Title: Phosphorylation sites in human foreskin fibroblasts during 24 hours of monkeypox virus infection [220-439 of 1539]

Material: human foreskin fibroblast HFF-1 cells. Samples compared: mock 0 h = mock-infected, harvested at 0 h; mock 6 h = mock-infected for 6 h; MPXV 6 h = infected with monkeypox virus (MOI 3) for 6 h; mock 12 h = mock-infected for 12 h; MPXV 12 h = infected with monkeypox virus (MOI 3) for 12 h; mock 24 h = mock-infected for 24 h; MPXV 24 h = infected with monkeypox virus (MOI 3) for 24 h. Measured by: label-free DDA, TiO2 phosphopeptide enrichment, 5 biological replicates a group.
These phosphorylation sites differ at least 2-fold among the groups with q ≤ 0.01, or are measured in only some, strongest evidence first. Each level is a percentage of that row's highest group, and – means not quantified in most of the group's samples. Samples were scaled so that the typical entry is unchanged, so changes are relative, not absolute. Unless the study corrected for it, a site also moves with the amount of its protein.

Gene	Residue	Accession	Protein	mock 0 h	mock 6 h	MPXV 6 h	mock 12 h	MPXV 12 h	mock 24 h	MPXV 24 h
SND1	S909	Q7KZF4	Staphylococcal nuclease domain-containing protein 1	–	–	16	–	38	–	100
TAOK1	S421	Q7L7X3	Serine/threonine-protein kinase TAO1	44	41	43	38	52	34	100
CHAMP1	S436	Q96JM3	Chromosome alignment-maintaining phosphoprotein 1	100	85	67	36	28	26	16
CCDC9	T381	Q9Y3X0	Coiled-coil domain-containing protein 9	55	75	21	85	45	67	100
PTPN13	S911	Q12923	Tyrosine-protein phosphatase non-receptor type 13	99	93	52	100	31	89	29
OSBPL11	S189	Q9BXB4	Oxysterol-binding protein-related protein 11	30	25	100	23	92	33	42
LMNA	S429	P02545	Prelamin-A/C	100	36	–	14	25	–	–
PEAK1	S389	Q9H792	Inactive tyrosine-protein kinase PEAK1	–	28	–	33	33	41	100
TANC1	S67	Q9C0D5	Protein TANC1	100	–	–	95	15	95	–
CCAR2	S678 and/or S681	Q8N163	Cell cycle and apoptosis regulator protein 2	100	73	50	42	18	25	21
HMGA1	S5	P17096	High mobility group protein HMG-I/HMG-Y	–	21	18	–	41	–	100
RANBP2	S1160	P49792	E3 SUMO-protein ligase RanBP2	100	75	83	67	38	43	25
LRCH3	S352	Q96II8	DISP complex protein LRCH3	15	–	76	–	100	–	–
PDHA1/PDHA2	S293	P08559	Pyruvate dehydrogenase E1 component subunit alpha, somatic form, mitochondrial	100	74	35	69	32	65	28
ADAM9	S758 and/or T761	Q13443	Disintegrin and metalloproteinase domain-containing protein 9	39	42	28	39	66	40	100
KIF4A/KIF4B	S394	O95239	Chromosome-associated kinesin KIF4A	37	47	32	80	48	100	–
CKAP4	S26	Q07065	Cytoskeleton-associated protein 4	20	23	43	–	52	25	100
AFF4	S1043	Q9UHB7	AF4/FMR2 family member 4	34	33	39	34	49	34	100
AGFG1	S181	P52594	Arf-GAP domain and FG repeat-containing protein 1	73	75	29	88	47	100	61
TMPO	T160	P42166	Lamina-associated polypeptide 2, isoform alpha	50	76	59	55	37	100	19
CTNND1	S352	O60716	Catenin delta-1	100	87	42	34	17	39	6
LMNA	T19	P02545	Prelamin-A/C	17	85	45	80	32	100	46
LRRC8A	S217	Q8IWT6	Volume-regulated anion channel subunit LRRC8A	61	46	100	33	59	29	28
WDR13	S116	Q9H1Z4	WD repeat-containing protein 13	99	80	34	93	42	82	100
PWP1	S57	Q13610	Periodic tryptophan protein 1 homolog	19	26	18	26	–	–	100
SPEG	S513	Q15772	Striated muscle preferentially expressed protein kinase	100	87	87	90	64	73	23
MTRES1	S116	Q9P0P8	Mitochondrial transcription rescue factor 1	75	100	76	67	34	42	20
DEK	S243 and/or S244	P35659	Protein DEK	100	47	59	26	13	11	–
PCM1	S380 and/or S384	Q15154	Pericentriolar material 1 protein	33	28	96	–	100	–	55
LMNB1/LMNB2	S391	P20700	Lamin-B1	20	69	42	89	36	100	22
PLEKHG2	S469	Q9H7P9	Pleckstrin homology domain-containing family G member 2	–	18	100	–	–	17	–
SPATS2L	S452	Q9NUQ6	SPATS2-like protein	–	24	–	–	44	–	100
C2orf49	S189	Q9BVC5	Ashwin	51	55	100	31	48	22	48
FAM120A	S513	Q9NZB2	Constitutive coactivator of PPAR-gamma-like protein 1	20	–	–	34	40	–	100
FOXK1	S213 and/or S223	P85037	Forkhead box protein K1	74	83	81	100	83	57	34
FAT4	S4876	Q6V0I7	Protocadherin Fat 4	64	75	62	97	51	100	35
PARVA	S4	Q9NVD7	Alpha-parvin	23	37	32	46	53	39	100
NUCKS1	S181	Q9H1E3	Nuclear ubiquitous casein and cyclin-dependent kinase substrate 1	41	100	64	94	49	76	36
PLIN3	S130	O60664	Perilipin-3	100	74	95	32	64	25	34
FNTA	S373	P49354	Protein farnesyltransferase/geranylgeranyltransferase type-1 subunit alpha	29	27	21	27	35	34	100
PPP2R5D	S88	Q14738	Serine/threonine-protein phosphatase 2A 56 kDa regulatory subunit delta isoform	45	41	100	27	58	22	35
SRRM1	S683 and/or S685	Q8IYB3	Serine/arginine repetitive matrix protein 1	8	21	9	17	–	9	100
ABCF1	S105	Q8NE71	ATP-binding cassette sub-family F member 1	89	100	44	29	10	14	–
MATR3	S188	P43243	Matrin-3	47	24	100	25	98	20	–
IGFBP5	T124	P24593	Insulin-like growth factor-binding protein 5	100	65	37	50	51	54	21
ABLIM3	S373	O94929	Actin-binding LIM protein 3	29	36	100	28	87	30	41
IRS2	S560	Q9Y4H2	Insulin receptor substrate 2	32	29	87	34	100	39	37
CLASP1	S649	Q7Z460	CLIP-associating protein 1	38	38	83	36	100	32	50
NF1	S2543	P21359	Neurofibromin	53	31	100	27	54	26	26
NELFE	S115	P18615	Negative elongation factor E	52	46	100	38	82	32	49
ABLIM3	S372	O94929	Actin-binding LIM protein 3	29	37	100	28	87	30	41
SPECC1L	S385	Q69YQ0	Cytospin-A	100	77	90	54	36	39	27
TGOLN2	S224	O43493	Trans-Golgi network integral membrane protein 2	24	20	22	24	32	22	100
RPS2	T278	P15880	Small ribosomal subunit protein uS5	–	–	15	–	77	–	100
DTL	S485	Q9NZJ0	Denticleless protein homolog	37	35	63	28	91	–	100
PLEC	S4396	Q15149	Plectin	37	51	70	37	72	33	100
SON	S2013	P18583	Protein SON	100	48	47	30	27	21	11
MAP1B	T1788	P46821	Microtubule-associated protein 1B	100	58	45	54	24	7	14
PRRC2B	S1139	Q5JSZ5	Protein PRRC2B	69	94	46	100	21	90	–
THRAP3	S740	Q9Y2W1	Thyroid hormone receptor-associated protein 3	–	41	–	15	–	–	100
PUM2	T175	Q8TB72	Pumilio homolog 2	29	36	48	31	84	48	100
XRCC1	T257	P18887	DNA repair protein XRCC1	44	89	46	100	22	67	–
BAG3	S377	O95817	BAG family molecular chaperone regulator 3	55	46	91	42	88	29	100
TNKS1BP1	S1248	Q9C0C2	182 kDa tankyrase-1-binding protein	–	–	26	–	62	–	100
DEK	S251	P35659	Protein DEK	100	47	59	26	13	11	–
AMOTL1	S906	Q8IY63	Angiomotin-like protein 1	100	85	31	70	52	69	73
VIM	S72	P08670	Vimentin	21	23	100	–	47	–	–
CTR9	S941 and/or S943	Q6PD62	RNA polymerase-associated protein CTR9 homolog	100	73	60	64	51	46	26
VIM	S73	P08670	Vimentin	15	28	100	24	69	18	27
DYNC1LI1	S510	Q9Y6G9	Cytoplasmic dynein 1 light intermediate chain 1	30	23	55	20	65	17	100
SMTN	S251	P53814	Smoothelin	16	32	48	37	50	40	100
TNKS1BP1	S1297	Q9C0C2	182 kDa tankyrase-1-binding protein	25	48	84	45	81	–	100
TBC1D10B	S687	Q4KMP7	TBC1 domain family member 10B	–	27	86	–	100	25	76
VIM	S22	P08670	Vimentin	67	88	24	100	39	84	59
S100A16	S103	Q96FQ6	Protein S100-A16	–	15	17	18	23	–	100
DNAJC21	S423	Q5F1R6	DnaJ homolog subfamily C member 21	37	30	32	45	40	39	100
CTNNB1	S552	P35222	Catenin beta-1	38	35	85	36	100	31	–
APBA1	T370	Q02410	Amyloid-beta A4 precursor protein-binding family A member 1	19	28	38	–	49	–	100
XRCC1	S266	P18887	DNA repair protein XRCC1	44	89	–	100	22	67	–
PSMD3	S47	O43242	26S proteasome non-ATPase regulatory subunit 3	26	29	31	26	29	–	100
RRBP1	S978	Q9P2E9	Ribosome-binding protein 1	–	–	–	–	16	–	100
RACGAP1	S203	Q9H0H5	Rac GTPase-activating protein 1	–	71	30	80	22	100	40
NDRG3	T329	Q9UGV2	Protein NDRG3	100	75	31	19	72	8	76
ZBTB7A	S337	O95365	Zinc finger and BTB domain-containing protein 7A	82	79	100	77	76	61	32
SAFB	S604	Q15424	Scaffold attachment factor B1	56	49	98	31	73	35	100
MSN	S576	P26038	Moesin	50	41	54	46	100	45	–
LMNB1	T20 and/or S23	P20700	Lamin-B1	33	85	59	100	53	97	84
TNS2	S1000 and/or S1003	Q63HR2	Tensin-2	54	57	100	39	–	26	26
MAP4	T571	P27816	Microtubule-associated protein 4	24	80	48	83	48	100	57
TLN1	S467	Q9Y490	Talin-1	35	31	40	36	53	36	100
EXOC1	S470	Q9NV70	Exocyst complex component 1	63	66	35	87	34	100	40
ZYX	S281	Q15942	Zyxin	34	65	48	81	57	100	39
NMT1	S47	P30419	Glycylpeptide N-tetradecanoyltransferase 1	28	36	31	41	45	47	100
SON	S2011	P18583	Protein SON	100	49	46	31	28	23	12
SON	S2009	P18583	Protein SON	100	49	47	31	28	23	12
SLC16A3	S464	O15427	Monocarboxylate transporter 4	34	23	43	37	61	33	100
CSNK1D	S331	P48730	Casein kinase I isoform delta	57	57	33	65	37	100	45
NUCKS1	T179	Q9H1E3	Nuclear ubiquitous casein and cyclin-dependent kinase substrate 1	40	100	64	92	45	78	38
WASHC2A/WASHC2C	S288	Q641Q2	WASH complex subunit 2A	33	34	100	24	99	34	65
MTDH	S298	Q86UE4	Protein LYRIC	46	35	100	32	68	32	64
SIMC1	S650	Q8NDZ2	SUMO-interacting motif-containing protein 1	75	38	100	24	84	26	61
VPS4B	S93	O75351	Vacuolar protein sorting-associated protein 4B	27	–	33	–	–	32	100
IRF2BP2	S457	Q7Z5L9	Interferon regulatory factor 2-binding protein 2	54	23	38	36	34	100	15
RIPOR2	T350	Q9Y4F9	Rho family-interacting cell polarization regulator 2	41	70	100	49	46	26	20
SLC38A1	S52	Q9H2H9	Sodium-coupled neutral amino acid symporter 1	64	65	97	52	100	36	85
NCBP1	T21	Q09161	Nuclear cap-binding protein subunit 1	54	32	100	29	–	23	62
PLEC	S1435	Q15149	Plectin	24	43	54	55	52	56	100
DHX57	S127	Q6P158	Putative ATP-dependent RNA helicase DHX57	79	84	59	85	51	100	30
PHLDB2	S212	Q86SQ0	Pleckstrin homology-like domain family B member 2	26	25	100	–	92	–	41
ZBTB21	S422	Q9ULJ3	Zinc finger and BTB domain-containing protein 21	85	70	100	67	82	27	33
GATAD2A	S107	Q86YP4	Transcriptional repressor p66-alpha	100	9	10	–	–	–	–
CTTNBP2NL	S568	Q9P2B4	CTTNBP2 N-terminal-like protein	56	37	100	46	85	25	62
SRRM2	S436	Q9UQ35	Serine/arginine repetitive matrix protein 2	100	56	84	49	19	20	12
LMNA	S403	P02545	Prelamin-A/C	22	53	39	82	40	100	25
SHOX	S106	O15266	Short stature homeobox protein	59	44	100	51	–	23	12
MAPK3	T202 and/or Y204	P27361	Mitogen-activated protein kinase 3	73	53	100	37	76	17	27
DNM1	T776	Q05193	Dynamin-1	–	–	15	100	–	–	–
LIMD1	S316	Q9UGP4	LIM domain-containing protein 1	53	52	100	42	70	32	–
SF3B2	S435	Q13435	Splicing factor 3B subunit 2	100	55	53	25	8	12	–
PDHA1/PDHA2	S300	P08559	Pyruvate dehydrogenase E1 component subunit alpha, somatic form, mitochondrial	75	69	26	71	52	100	34
LUC7L3	S425	O95232	Luc7-like protein 3	47	15	20	74	62	73	100
NFIC	S333	P08651	Nuclear factor 1 C-type	76	85	57	86	57	100	30
DNAJC1	S479	Q96KC8	DnaJ homolog subfamily C member 1	100	46	17	17	–	–	–
SMC3	S1065	Q9UQE7	Structural maintenance of chromosomes protein 3	–	33	24	–	33	–	100
DIDO1	S1456	Q9BTC0	Death-inducer obliterator 1	59	42	97	43	96	36	100
BCL7B	S122	Q9BQE9	B-cell CLL/lymphoma 7 protein family member B	70	85	67	70	100	78	29
BCL9L	S975	Q86UU0	B-cell CLL/lymphoma 9-like protein	72	63	100	54	34	18	–
GATAD2A	S100	Q86YP4	Transcriptional repressor p66-alpha	100	9	19	16	–	–	–
PEA15	S116	Q15121	Astrocytic phosphoprotein PEA-15	33	25	100	20	32	24	22
DOCK5	T1794	Q9H7D0	Dedicator of cytokinesis protein 5	47	57	100	–	90	23	50
ABCF1	S109	Q8NE71	ATP-binding cassette sub-family F member 1	84	100	68	46	22	27	19
SEPTIN9	S80	Q9UHD8	Septin-9	100	63	26	92	42	96	–
LMO7	S1510	Q8WWI1	LIM domain only protein 7	7	61	11	51	61	8	100
NCOR2	S2194	Q9Y618	Nuclear receptor corepressor 2	14	88	–	20	–	100	94
OPTN	S526	Q96CV9	Optineurin	–	23	–	–	–	–	100
CDK16	S110	Q00536	Cyclin-dependent kinase 16	38	27	100	32	87	39	51
HNRNPC	S233	P07910	Heterogeneous nuclear ribonucleoproteins C1/C2	19	63	39	31	67	82	100
MARCKS	S118	P29966	Myristoylated alanine-rich C-kinase substrate	51	48	99	38	69	36	100
MEPCE	S60	Q7L2J0	7SK snRNA methylphosphate capping enzyme	30	30	27	42	72	44	100
SHROOM3	S910	Q8TF72	Protein Shroom3	100	57	96	71	41	40	25
DCAF6	S336	Q58WW2	DDB1- and CUL4-associated factor 6	40	42	55	40	64	36	100
ZMYND8	S425	Q9ULU4	MYND-type zinc finger-containing chromatin reader ZMYND8	21	30	94	–	69	24	100
LMOD1	S133	P29536	Leiomodin-1	100	90	83	79	48	63	27
AHNAK2	S294	Q8IVF2	Protein AHNAK2	58	46	33	67	28	100	31
ZC3H11A/ZC3H11B	S758	O75152	Zinc finger CCCH domain-containing protein 11A	–	–	86	30	96	30	100
LMNB2	T34 and/or S37	Q03252	Lamin-B2	26	80	56	100	48	93	76
SRP68	S22	Q9UHB9	Signal recognition particle subunit SRP68	–	–	–	–	100	23	–
TCOF1	S1228	Q13428	Treacle protein	67	88	66	87	52	100	24
STMN1	S25	P16949	Stathmin	32	86	100	83	87	82	48
PPFIA1	S239	Q13136	Liprin-alpha-1	100	79	90	82	83	90	17
SNX17	S440	Q15036	Sorting nexin-17	47	57	100	35	43	25	29
ARHGEF11	T1462	O15085	Rho guanine nucleotide exchange factor 11	23	35	43	25	63	39	100
ANLN	S72	Q9NQW6	Anillin	27	48	62	77	49	100	–
ARHGAP1	S47	Q07960	Rho GTPase-activating protein 1	–	–	14	–	30	–	100
TOP2B	S1550	Q02880	DNA topoisomerase 2-beta	56	42	70	37	100	38	87
HTATSF1	S579	O43719	17S U2 SnRNP complex component HTATSF1	25	63	24	21	63	99	100
CTTN	S417	Q14247	Src substrate cortactin	36	7	100	4	–	–	–
IRS2	S391	Q9Y4H2	Insulin receptor substrate 2	98	100	51	66	33	51	27
GAS2L1	S436 and/or S438	Q99501	GAS2-like protein 1	97	94	95	100	94	67	28
SF3B2	S431	Q13435	Splicing factor 3B subunit 2	100	56	53	27	10	14	–
PDCD4	S76	Q53EL6	Programmed cell death protein 4	53	50	90	38	73	41	100
ILF3	S477	Q12906	Interleukin enhancer-binding factor 3	91	100	84	81	27	25	35
EIF4EBP2	S65	Q13542	Eukaryotic translation initiation factor 4E-binding protein 2	90	61	74	63	96	37	100
CAP1	S310	Q01518	Adenylyl cyclase-associated protein 1	28	57	44	76	66	100	44
DBNL	S269	Q9UJU6	Drebrin-like protein	20	23	18	17	24	16	100
PLEC	S4618	Q15149	Plectin	74	86	34	96	23	100	24
ARHGEF40	S262	Q8TER5	Rho guanine nucleotide exchange factor 40	100	84	40	77	36	91	74
VAMP3/VAMP2/VAMP1	S44	Q15836	Vesicle-associated membrane protein 3	38	47	55	23	75	–	100
SPAG9	S329	O60271	C-Jun-amino-terminal kinase-interacting protein 4	–	–	–	30	43	36	100
PBK	S32	Q96KB5	Lymphokine-activated killer T-cell-originated protein kinase	–	60	31	90	34	100	69
NDRG3	S361	Q9UGV2	Protein NDRG3	–	–	26	–	34	–	100
IRS1	S1078	P35568	Insulin receptor substrate 1	47	57	38	66	53	100	33
SF3B2	S436	Q13435	Splicing factor 3B subunit 2	100	57	51	23	9	12	–
COPB2	T869	P35606	Coatomer subunit beta'	–	–	–	–	31	–	100
EPRS1	S998	P07814	Bifunctional glutamate/proline--tRNA ligase	–	–	–	–	26	–	100
ARHGEF12	S337	Q9NZN5	Rho guanine nucleotide exchange factor 12	32	–	–	–	64	26	100
AAK1	S846	Q2M2I8	AP2-associated protein kinase 1	–	50	82	–	100	32	81
YAP1	S127	P46937	Transcriptional coactivator YAP1	53	32	50	46	79	45	100
TNKS1BP1	S228	Q9C0C2	182 kDa tankyrase-1-binding protein	32	34	62	31	100	28	90
LMO7	S709	Q8WWI1	LIM domain only protein 7	70	100	33	86	27	90	22
KTN1	S1313	Q86UP2	Kinectin	35	34	30	37	46	31	100
EML4	S144	Q9HC35	Echinoderm microtubule-associated protein-like 4	71	100	43	85	38	75	26
CYBRD1	S248	Q53TN4	Plasma membrane ascorbate-dependent reductase CYBRD1	29	28	100	–	90	52	–
LSM14A	S178	Q8ND56	Protein LSM14 homolog A	46	45	98	32	100	40	90
PNKP	S114	Q96T60	Bifunctional polynucleotide phosphatase/kinase	29	–	–	–	41	20	100
HOMER3	S159	Q9NSC5	Homer protein homolog 3	52	30	100	29	59	–	32
PNN	S100	Q9H307	Pinin	61	58	87	45	100	38	98
OSBPL11	S174	Q9BXB4	Oxysterol-binding protein-related protein 11	33	25	81	–	100	–	39
PHLDB1	S470	Q86UU1	Pleckstrin homology-like domain family B member 1	52	100	46	66	44	48	30
TANC1	S63	Q9C0D5	Protein TANC1	100	78	–	95	22	83	–
TFPI2	S168	P48307	Tissue factor pathway inhibitor 2	58	27	46	40	100	37	80
PHF2	S905	O75151	Lysine-specific demethylase PHF2	52	27	100	45	96	35	77
MYO9B	S1354	Q13459	Unconventional myosin-IXb	38	28	100	32	100	–	46
CAVIN1	S167	Q6NZI2	Caveolae-associated protein 1	29	30	100	42	62	31	45
DOCK7	S1438	Q96N67	Dedicator of cytokinesis protein 7	87	100	42	97	53	100	77
PDXDC1	S779	Q6P996	Pyridoxal-dependent decarboxylase domain-containing protein 1	22	24	43	–	66	31	100
LMNA	S12	P02545	Prelamin-A/C	39	88	67	90	48	100	55
SLC38A1	S56	Q9H2H9	Sodium-coupled neutral amino acid symporter 1	66	67	80	51	100	35	80
MYLK	S1776	Q15746	Myosin light chain kinase, smooth muscle	39	41	61	40	70	40	100
KLC1	S524	Q07866	Kinesin light chain 1	42	36	25	28	48	29	100
MAP1B	S1782	P46821	Microtubule-associated protein 1B	100	65	41	51	26	43	21
ZNRF2	S145 and/or S151	Q8NHG8	E3 ubiquitin-protein ligase ZNRF2	–	–	27	–	35	30	100
PPFIBP1	S1003	Q86W92	Liprin-beta-1	68	58	100	41	28	–	11
UTP20	S2601	O75691	Small subunit processome component 20 homolog	–	–	28	–	45	–	100
EIF4G3	S230	O43432	Eukaryotic translation initiation factor 4 gamma 3	47	51	59	48	58	33	100
LAS1L	S238	Q9Y4W2	Ribosomal biogenesis protein LAS1L	100	82	62	53	–	28	–
EIF4G3	S232	O43432	Eukaryotic translation initiation factor 4 gamma 3	47	53	59	53	56	39	100
MARCKS	S27	P29966	Myristoylated alanine-rich C-kinase substrate	30	73	90	100	58	84	52
CHAMP1	S432	Q96JM3	Chromosome alignment-maintaining phosphoprotein 1	100	85	67	36	38	26	20
NIBAN2	S696	Q96TA1	Protein Niban 2	61	42	100	47	92	26	69
HSF1	S363	Q00613	Heat shock factor protein 1	69	100	84	89	96	90	30
AHNAK	S5552	Q09666	Neuroblast differentiation-associated protein AHNAK	–	–	41	27	48	23	100
VIM	S144	P08670	Vimentin	67	40	51	37	73	33	100
MEPCE	S69	Q7L2J0	7SK snRNA methylphosphate capping enzyme	30	30	31	44	72	44	100
TK1	S231	P04183	Thymidine kinase, cytosolic	38	76	54	100	41	87	–
PDLIM4	S120	P50479	PDZ and LIM domain protein 4	34	36	79	37	100	37	31
PPP1R12C	S407	Q9BZL4	Protein phosphatase 1 regulatory subunit 12C	46	45	90	31	100	29	83
LAS1L	S235	Q9Y4W2	Ribosomal biogenesis protein LAS1L	100	82	50	47	–	28	–
PABIR1	S143 and/or S147	Q96E09	PPP2R1A-PPP2R2A-interacting phosphatase regulator 1	96	57	87	100	43	49	23
CLASRP	S454 and/or S456	Q8N2M8	CLK4-associating serine/arginine rich protein	–	42	12	9	23	83	100